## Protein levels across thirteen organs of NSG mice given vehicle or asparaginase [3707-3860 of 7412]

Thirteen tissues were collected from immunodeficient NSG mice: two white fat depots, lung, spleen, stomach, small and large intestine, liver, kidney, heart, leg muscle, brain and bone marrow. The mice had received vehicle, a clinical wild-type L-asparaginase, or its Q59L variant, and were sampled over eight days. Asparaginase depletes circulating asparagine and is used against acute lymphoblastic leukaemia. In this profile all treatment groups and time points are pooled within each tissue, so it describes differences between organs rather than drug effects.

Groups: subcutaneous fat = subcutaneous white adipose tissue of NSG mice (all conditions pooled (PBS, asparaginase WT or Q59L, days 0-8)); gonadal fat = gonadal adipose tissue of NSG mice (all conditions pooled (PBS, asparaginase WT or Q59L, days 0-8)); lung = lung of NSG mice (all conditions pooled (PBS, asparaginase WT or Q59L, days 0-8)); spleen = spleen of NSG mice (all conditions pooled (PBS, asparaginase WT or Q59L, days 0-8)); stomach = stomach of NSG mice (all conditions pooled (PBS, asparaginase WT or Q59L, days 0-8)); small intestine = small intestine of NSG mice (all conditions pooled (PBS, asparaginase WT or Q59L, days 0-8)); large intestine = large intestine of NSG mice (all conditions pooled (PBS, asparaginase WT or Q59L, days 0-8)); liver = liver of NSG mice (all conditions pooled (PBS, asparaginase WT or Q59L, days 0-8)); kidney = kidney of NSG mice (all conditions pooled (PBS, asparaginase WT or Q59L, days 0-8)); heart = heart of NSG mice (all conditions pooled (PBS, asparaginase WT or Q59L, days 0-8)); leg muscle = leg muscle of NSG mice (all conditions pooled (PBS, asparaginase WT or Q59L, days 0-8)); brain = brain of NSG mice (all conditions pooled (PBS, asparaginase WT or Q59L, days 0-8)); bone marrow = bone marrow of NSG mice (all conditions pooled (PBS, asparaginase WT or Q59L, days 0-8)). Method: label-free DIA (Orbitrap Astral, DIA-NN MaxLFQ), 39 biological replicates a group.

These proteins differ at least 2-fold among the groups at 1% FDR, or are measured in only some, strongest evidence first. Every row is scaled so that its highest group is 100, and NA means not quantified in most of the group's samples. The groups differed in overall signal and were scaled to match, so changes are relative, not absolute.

| gene | subcutaneous fat | gonadal fat | lung | spleen | stomach | small intestine | large intestine | liver | kidney | heart | leg muscle | brain | bone marrow |
| --- | --- | --- | --- | --- | --- | --- | --- | --- | --- | --- | --- | --- | --- |
| Rps6 | 30 | 32 | 42 | 100 | 61 | 70 | 51 | 49 | 37 | 37 | 26 | 23 | 92 |
| Nucb2 | 70 | 50 | 52 | 28 | 88 | 60 | 56 | 34 | 100 | 24 | 32 | 23 | 39 |
| Ostf1 | 71 | 57 | 62 | 79 | 41 | 99 | 49 | 50 | 50 | 44 | 54 | 23 | 100 |
| Rpl17 | 31 | 34 | 34 | 86 | 51 | 60 | 57 | 78 | 36 | 35 | 23 | 28 | 100 |
| Saxo4 | 23 | 25 | 100 | NA | NA | NA | NA | NA | NA | NA | NA | NA | NA |
| Msmo1 | NA | NA | 23 | NA | 55 | 100 | 54 | 77 | NA | NA | NA | 39 | NA |
| Hspa8 | 54 | 53 | 39 | 45 | 43 | 23 | 48 | 59 | 55 | 72 | 100 | 76 | 47 |
| Lrrc8a | 36 | 34 | 59 | 41 | 38 | NA | 31 | 23 | 32 | 31 | NA | 100 | 36 |
| Dync1li2 | 49 | 50 | 82 | 34 | 49 | 35 | 55 | 25 | 26 | 23 | 30 | 100 | 24 |
| Capn5 | 27 | 23 | 48 | 40 | 52 | 40 | 56 | NA | NA | NA | NA | 100 | 27 |
| Taok2 | 23 | 31 | 47 | 38 | 26 | NA | 29 | NA | NA | NA | NA | 100 | 40 |
| Snrpd1 | 48 | 50 | 49 | 78 | 49 | 99 | 70 | 38 | 44 | 26 | 23 | 46 | 100 |
| Vapb | 54 | 61 | 43 | 38 | 39 | 30 | 31 | 41 | 37 | 36 | 100 | 81 | 23 |
| Pard6b | NA | NA | 100 | NA | 23 | NA | 24 | 25 | 50 | NA | NA | NA | NA |
| Xpo4 | 47 | 32 | 60 | 73 | 42 | 39 | 33 | 23 | 24 | NA | NA | 37 | 100 |
| Eef2k | 53 | 59 | 41 | 92 | 66 | 73 | 60 | 37 | NA | NA | 82 | 23 | 100 |
| Pitpnm2 | 26 | 24 | 52 | 26 | 22 | NA | NA | NA | NA | NA | NA | 100 | NA |
| Qki | 99 | 87 | 91 | 69 | 28 | 39 | 23 | 52 | 39 | 100 | 54 | 79 | 52 |
| Lrrc8c | 39 | 41 | 100 | 70 | 40 | 48 | 33 | NA | 23 | 49 | NA | 65 | 52 |
| Bcas3 | 37 | 43 | 33 | 44 | 35 | 31 | 29 | 41 | 30 | 23 | 26 | 100 | 47 |
| RtcA | 34 | 37 | 31 | 66 | 31 | 68 | 62 | 23 | 36 | 96 | 100 | 56 | 66 |
| Gatc | NA | NA | NA | NA | 22 | NA | 19 | 47 | NA | 100 | NA | 28 | NA |
| Abcb10 | 25 | 25 | 31 | 85 | 49 | 23 | 27 | 38 | 29 | 81 | 30 | 26 | 100 |
| Ccar2 | 51 | 48 | 72 | 82 | 65 | 60 | 71 | 57 | 55 | 23 | NA | 100 | 81 |
| Scn1b | NA | NA | NA | NA | NA | NA | NA | NA | NA | NA | 23 | 100 | NA |
| Msh6 | 25 | 23 | 27 | 99 | 38 | 64 | 41 | 28 | 28 | NA | NA | 24 | 100 |
| Ppcs | 48 | 71 | 27 | 30 | 55 | 28 | 39 | 64 | 100 | 38 | 26 | 23 | 30 |
| Sub1 | 60 | 56 | 52 | 49 | 59 | 100 | 66 | 52 | 72 | 30 | 23 | 80 | 42 |
| Smarca5 | 39 | 36 | 58 | 58 | 43 | 96 | 49 | 30 | 35 | 23 | NA | 38 | 100 |
| Tbca | 52 | 52 | 41 | 29 | 44 | 100 | 52 | 78 | 80 | 70 | 58 | 61 | 23 |
| Wapl | 27 | 23 | 51 | 100 | 64 | 60 | 47 | 36 | 41 | NA | NA | 26 | 85 |
| Rnps1 | 43 | 41 | 61 | 70 | 41 | 100 | 69 | 33 | 55 | 27 | 23 | 56 | 66 |
| Cirbp | 66 | 67 | 70 | 23 | 31 | 48 | 53 | 44 | 100 | 79 | 73 | 96 | 27 |
| Acap2 | 42 | 42 | 100 | 71 | 46 | 66 | 47 | 23 | 26 | NA | NA | 52 | 70 |
| Rad50 | 32 | 34 | 39 | 87 | 39 | 60 | 43 | 36 | 29 | NA | NA | 23 | 100 |
| Nhsl2 | 58 | 58 | 68 | 41 | 23 | NA | 25 | NA | 100 | NA | NA | 84 | 41 |
| Parp4 | 57 | 65 | 86 | 64 | 69 | 63 | 100 | 70 | 43 | 77 | 91 | 23 | 56 |
| Adam10 | 43 | 42 | 100 | 63 | 73 | 59 | 60 | 23 | 43 | 30 | NA | 45 | 65 |
| Hfe | 82 | 100 | 23 | 88 | 31 | NA | 25 | 56 | NA | NA | NA | NA | 36 |
| Nhlrc3 | 51 | 48 | 34 | 23 | 29 | NA | 45 | 100 | 48 | 25 | NA | 24 | 34 |
| Vti1a | 57 | 41 | 51 | 40 | 47 | 60 | 39 | 23 | 78 | NA | NA | 100 | 31 |
| Ppp1r13l | 35 | 38 | 24 | NA | 50 | NA | 26 | NA | NA | 100 | NA | 23 | NA |
| Camsap1 | 29 | 23 | 34 | 36 | 39 | 35 | 29 | 37 | 29 | 43 | NA | 100 | 37 |
| Polr2e | 54 | 57 | 50 | 85 | 53 | 73 | 64 | 42 | 43 | 26 | 23 | 40 | 100 |
| Igfals | 100 | 76 | 70 | 24 | 26 | 43 | NA | 63 | 53 | 66 | 36 | NA | 31 |
| Mrps34 | 52 | 47 | 24 | 46 | 53 | 77 | 71 | 72 | 85 | 100 | 66 | 60 | 45 |
| Ipo7 | 50 | 50 | 70 | 77 | 89 | 43 | 55 | 37 | 28 | 24 | 37 | 100 | 81 |
| Rps10 | 32 | 35 | 36 | 100 | 82 | 36 | 72 | 62 | 49 | 41 | 24 | 34 | 100 |
| Ralbp1 | 26 | 33 | 79 | 27 | 33 | 24 | 28 | 27 | 47 | 32 | NA | 100 | 29 |
| Pkd2 | 40 | 35 | 100 | 32 | 47 | NA | 37 | 96 | 56 | NA | NA | 24 | NA |
| Rwdd1 | 64 | 74 | 43 | 24 | 52 | 71 | 56 | 100 | 82 | 68 | 73 | 93 | 34 |
| Pde4d | 26 | NA | 37 | NA | 34 | 27 | 33 | NA | 27 | 24 | 35 | 100 | 28 |
| Nbeal2 | NA | NA | 42 | 55 | 62 | 39 | 32 | NA | 22 | NA | NA | NA | 100 |
| Dapk2 | 31 | 31 | 92 | 100 | 38 | 45 | 40 | 47 | 40 | NA | NA | 24 | 77 |
| Acsl4 | 27 | 27 | 100 | 65 | 24 | 26 | 27 | 76 | 39 | NA | 41 | 47 | 38 |
| Eefsec | 40 | 34 | 35 | 57 | 39 | 61 | 50 | 100 | 57 | 24 | 24 | 44 | 54 |
| Slc2a2 | NA | NA | NA | NA | NA | 11 | NA | 100 | 68 | NA | NA | NA | NA |
| Rab5b | 65 | 67 | 56 | 50 | 100 | 24 | 47 | 24 | 32 | 36 | 28 | 90 | 46 |
| Rab7a | 82 | 75 | 100 | 44 | 62 | 44 | 56 | 34 | 49 | 29 | 24 | 82 | 48 |
| Med17 | 28 | 29 | 32 | 97 | 93 | NA | 79 | NA | 24 | NA | NA | 25 | 100 |
| Ybx1 | 46 | 46 | 40 | 44 | 46 | 100 | 65 | 95 | 62 | 77 | 67 | 24 | 46 |
| Cul3 | 32 | 36 | 55 | 56 | 50 | 40 | 40 | 24 | 32 | 24 | 37 | 100 | 61 |
| Nt5c2 | 39 | 51 | 56 | 78 | 47 | 34 | 47 | 24 | 66 | 96 | 24 | 56 | 100 |
| Acot8 | 53 | 48 | 24 | 38 | 40 | NA | 57 | 52 | 100 | 65 | NA | 30 | 45 |
| Smim24 | NA | NA | NA | NA | NA | 100 | NA | NA | 24 | NA | NA | NA | NA |
| Psd | NA | NA | NA | NA | 21 | NA | 14 | NA | NA | NA | NA | 100 | NA |
| Chga | NA | NA | NA | NA | 75 | 75 | 100 | NA | NA | NA | NA | 24 | NA |
| Hnmt | 89 | 100 | 49 | 29 | 24 | 31 | NA | 72 | 42 | 49 | NA | 51 | 43 |
| Arhgap42 | NA | NA | 97 | 81 | 67 | NA | 49 | 89 | 78 | NA | NA | 24 | 100 |
| Vcpip1 | 32 | 33 | 44 | 57 | 30 | 41 | 31 | 40 | 39 | 27 | 24 | 100 | 56 |
| Set | 30 | 32 | 27 | 44 | 40 | 100 | 61 | 83 | 62 | 24 | 27 | 34 | 56 |
| Apod | 100 | 77 | 50 | NA | NA | 24 | NA | 41 | 54 | 54 | 73 | 59 | NA |
| Glrx2 | NA | NA | NA | NA | 38 | NA | 24 | NA | 59 | 100 | NA | 39 | NA |
| Rpl4 | 25 | 33 | 24 | 100 | 72 | 64 | 65 | 81 | 50 | 41 | 26 | 33 | 98 |
| Map1s | 68 | 64 | 69 | 69 | 41 | 30 | 38 | 30 | 33 | 24 | 35 | 100 | 72 |
| Nrip2 | 98 | 100 | NA | NA | 24 | NA | 24 | NA | 40 | 75 | 77 | 88 | NA |
| Stat3 | 40 | 37 | 100 | 61 | 58 | 54 | 46 | 47 | 29 | 34 | 25 | 24 | 64 |
| Grtp1 | 32 | 45 | 83 | NA | 49 | NA | 100 | NA | 85 | NA | NA | 24 | NA |
| Pglyrp2 | 100 | 59 | NA | NA | NA | NA | NA | 31 | NA | 43 | NA | NA | 24 |
| Hmcn1 | NA | 25 | 69 | 64 | 33 | 24 | 24 | 27 | NA | NA | NA | 100 | 58 |
| Kazn | NA | NA | 24 | NA | NA | NA | NA | NA | 49 | NA | NA | 100 | NA |
| Stt3b | 99 | 98 | 100 | 69 | 91 | 71 | 74 | 40 | 46 | 24 | 46 | 49 | 72 |
| Caprin1 | 43 | 42 | 24 | 43 | 34 | 40 | 48 | 98 | 100 | 48 | 35 | 36 | 42 |
| P4ha1 | 100 | 64 | 80 | 54 | 44 | NA | 49 | 30 | 44 | 45 | NA | 24 | 44 |
| Wdtc1 | 100 | 25 | 26 | 29 | 59 | NA | 32 | NA | NA | NA | NA | 25 | 24 |
| Bmp2k | 66 | 52 | 78 | 67 | 34 | 68 | 37 | 71 | 100 | NA | NA | 24 | 72 |
| Sema4d | NA | NA | NA | 24 | NA | NA | 26 | NA | 100 | NA | NA | 62 | 33 |
| Cope | 65 | 58 | 38 | 28 | 67 | 78 | 100 | 88 | 64 | 31 | 24 | 34 | 33 |
| Dpm1 | 88 | 100 | 51 | 66 | 70 | 85 | 61 | 60 | 41 | 24 | 24 | 52 | 52 |
| Stat5b | 58 | 62 | 44 | 99 | 42 | NA | 24 | 40 | 29 | 31 | 53 | 26 | 100 |
| B4galnt2 | NA | NA | NA | NA | 10 | 46 | 100 | NA | NA | NA | NA | NA | NA |
| Tecpr1 | 42 | 45 | 59 | 30 | 32 | NA | 30 | NA | 24 | 28 | NA | 100 | 32 |
| Uso1 | 66 | 69 | 92 | 67 | 100 | 77 | 75 | 83 | 63 | 24 | 31 | 99 | 62 |
| Snrpb | 36 | 37 | 57 | 80 | 56 | 76 | 44 | 24 | 31 | 41 | 37 | 45 | 100 |
| Stk38 | 65 | 59 | 98 | 82 | 73 | 56 | 61 | 45 | 37 | 31 | 53 | 24 | 100 |
| Rasgrp2 | 29 | 24 | 59 | 97 | 33 | NA | 24 | NA | NA | NA | NA | 43 | 100 |
| U2af1 | 38 | 39 | 53 | 100 | 35 | 41 | 66 | 59 | 56 | 34 | 24 | 39 | 68 |
| Dok3 | NA | NA | 24 | 43 | NA | NA | NA | NA | NA | NA | NA | NA | 100 |
| Rdh13 | 26 | 28 | 26 | 24 | 100 | 39 | 57 | 30 | 58 | 79 | 30 | 31 | 27 |
| Itprid2 | 35 | 34 | 37 | 45 | 78 | 72 | 43 | 94 | 100 | 37 | NA | 24 | NA |
| Snapin | 51 | 43 | 56 | 34 | 43 | NA | 42 | 95 | 63 | 100 | 55 | 94 | 24 |
| Ube2g1 | 31 | 37 | 34 | 35 | 31 | 24 | 35 | 31 | 24 | 54 | 100 | 25 | 36 |
| Tmed2 | 98 | 88 | 63 | 54 | 100 | 49 | 67 | 25 | 35 | 25 | 24 | 28 | 53 |
| Nek9 | 42 | 54 | 71 | 57 | 44 | 37 | 39 | 29 | 29 | 24 | 100 | 29 | 49 |
| Sik2 | 84 | 100 | 53 | 48 | 29 | NA | NA | NA | NA | NA | NA | 24 | 44 |
| Plekhf2 | 50 | 62 | 73 | 78 | 42 | 42 | 51 | 44 | 100 | 40 | 49 | 24 | 91 |
| Dok2 | 60 | 39 | 57 | 100 | NA | NA | NA | NA | NA | 24 | NA | NA | 96 |
| Ttc32 | 24 | 28 | NA | NA | 24 | NA | 25 | 100 | 68 | 43 | NA | NA | NA |
| Plekha7 | NA | 24 | 38 | NA | 62 | 70 | 59 | 37 | 100 | NA | NA | 25 | NA |
| Ppp1ca | 68 | 68 | 71 | 63 | 57 | 24 | 61 | 46 | 47 | 58 | 61 | 100 | 72 |
| Sugct | NA | NA | NA | NA | NA | NA | NA | 24 | 100 | NA | NA | NA | NA |
| Arhgap21 | 24 | 25 | 40 | 40 | 27 | 25 | 36 | 37 | 24 | 29 | NA | 100 | 43 |
| Lasp1 | 65 | 61 | 54 | 32 | 58 | 43 | 59 | 99 | 100 | 42 | 27 | 80 | 24 |
| Fntb | 30 | 60 | 24 | 50 | 34 | NA | 27 | NA | NA | 44 | 100 | 72 | 57 |
| Lpcat2 | NA | NA | 44 | 100 | 64 | 39 | 43 | NA | NA | NA | NA | 24 | 89 |
| Relch | 24 | 26 | 41 | 33 | 38 | 44 | 37 | 29 | 40 | 39 | NA | 100 | 27 |
| Lsm4 | 36 | 35 | 54 | 82 | 55 | 60 | 74 | 24 | 39 | 39 | 25 | 48 | 100 |
| Vps50 | 27 | 24 | 55 | 32 | 38 | 43 | 32 | 24 | 37 | NA | NA | 100 | 27 |
| Bud31 | 24 | 25 | 35 | 88 | 55 | NA | 66 | 25 | 42 | 38 | 30 | 38 | 100 |
| Czib | 67 | 54 | 36 | 27 | 32 | 43 | 40 | 79 | 49 | 59 | 100 | 29 | 24 |
| Focad | 32 | 30 | 56 | 100 | 70 | 31 | 47 | 39 | 31 | 24 | NA | 47 | 82 |
| Serpine2 | 47 | 61 | 92 | 84 | 54 | NA | 53 | 24 | 25 | 59 | 75 | 62 | 100 |
| Hnrnpr | 49 | 49 | 59 | 70 | 48 | 100 | 65 | 46 | 44 | 44 | 24 | 81 | 65 |
| Sec23b | 31 | 34 | 50 | 71 | 100 | 42 | 92 | 40 | 70 | NA | NA | 24 | 78 |
| Gng12 | 66 | 63 | 85 | 48 | 91 | 67 | 61 | 26 | 100 | 37 | 24 | 83 | 43 |
| Alox5ap | 30 | 24 | NA | 61 | NA | NA | NA | NA | NA | NA | NA | NA | 100 |
| Fam234b | NA | NA | NA | 26 | 28 | 48 | NA | 24 | NA | NA | NA | 100 | 33 |
| Vac14 | 88 | 90 | 95 | 100 | 49 | 49 | 42 | 36 | 43 | 24 | NA | 82 | 84 |
| Ptprm | 60 | 59 | 98 | 45 | 28 | NA | 28 | 24 | 37 | 100 | 55 | 45 | 24 |
| Cdk5rap3 | 50 | 61 | 50 | 35 | 67 | 100 | 57 | 57 | 32 | 24 | 38 | 39 | 32 |
| Rpl5 | 38 | 36 | 30 | 88 | 55 | 49 | 55 | 59 | 44 | 37 | 31 | 24 | 100 |
| Rpl13 | 24 | 40 | 27 | 95 | 63 | 35 | 53 | 56 | 30 | 47 | 27 | 35 | 100 |
| Dock1 | 50 | 41 | 100 | 51 | 66 | 49 | 55 | 29 | 43 | 24 | NA | 39 | 50 |
| Armc10 | 54 | 49 | 100 | 87 | 91 | 54 | 64 | 24 | 47 | 36 | NA | 87 | 75 |
| Ppp1r3d | 100 | 87 | 53 | 56 | 41 | NA | 24 | NA | NA | 76 | NA | 46 | 78 |
| Ppfibp2 | 28 | 28 | 75 | 72 | 100 | 99 | 58 | 52 | 39 | NA | NA | 24 | 51 |
| Sult1c2 | NA | NA | NA | NA | 100 | NA | 24 | NA | 27 | NA | NA | NA | NA |
| Accs | 53 | 100 | 37 | 52 | 24 | NA | 28 | NA | 41 | 46 | NA | 24 | 47 |
| Ddhd2 | 64 | 67 | 24 | 33 | 32 | 53 | 28 | 49 | 47 | 100 | NA | 68 | 29 |
| Rock1 | 44 | 45 | 100 | 76 | 63 | 62 | 55 | 37 | 35 | 33 | 30 | 24 | 78 |
| Tmem223 | 24 | 24 | 29 | 27 | 35 | NA | 42 | NA | 43 | 100 | 46 | 31 | NA |
| Usp15 | 41 | 44 | 38 | 64 | 45 | 24 | 47 | 30 | 44 | 63 | 100 | 53 | 64 |
| Tnfaip8 | NA | 31 | 25 | 79 | 24 | NA | 32 | NA | 100 | NA | NA | NA | 50 |
| Nme4 | 43 | 24 | NA | 91 | 28 | NA | 34 | NA | NA | NA | NA | NA | 100 |
| Sik3 | 24 | 26 | 28 | 28 | 25 | 25 | 24 | 29 | 35 | 55 | 35 | 100 | 25 |
| Gapvd1 | 36 | 33 | 71 | 94 | 43 | 39 | 36 | 46 | 34 | 24 | NA | 65 | 100 |
| Als2 | 29 | 24 | 58 | 33 | 37 | 77 | NA | 88 | 76 | NA | NA | 100 | 36 |
| Mcl1 | 100 | 93 | 73 | 77 | 37 | 79 | 83 | 98 | 51 | 82 | 77 | 24 | 70 |
| Sumo1 | 43 | 40 | 41 | 36 | 24 | NA | 35 | 27 | 66 | 100 | 93 | 41 | 36 |
| Ptges3 | 30 | 24 | 32 | 49 | 29 | 100 | 45 | 31 | 86 | 30 | NA | NA | 50 |
| Bzw1 | 63 | 70 | 65 | 99 | 77 | 73 | 68 | 72 | 73 | 24 | 28 | 50 | 100 |
| Fcgbp | NA | NA | NA | NA | 11 | 34 | 100 | NA | NA | NA | 28 | NA | 11 |
| Arhgap17 | 68 | 77 | 65 | 100 | 57 | 76 | 62 | 74 | 67 | 45 | 61 | 24 | 84 |
| Popdc1 | NA | NA | NA | NA | 24 | NA | 27 | NA | NA | 70 | 100 | NA | NA |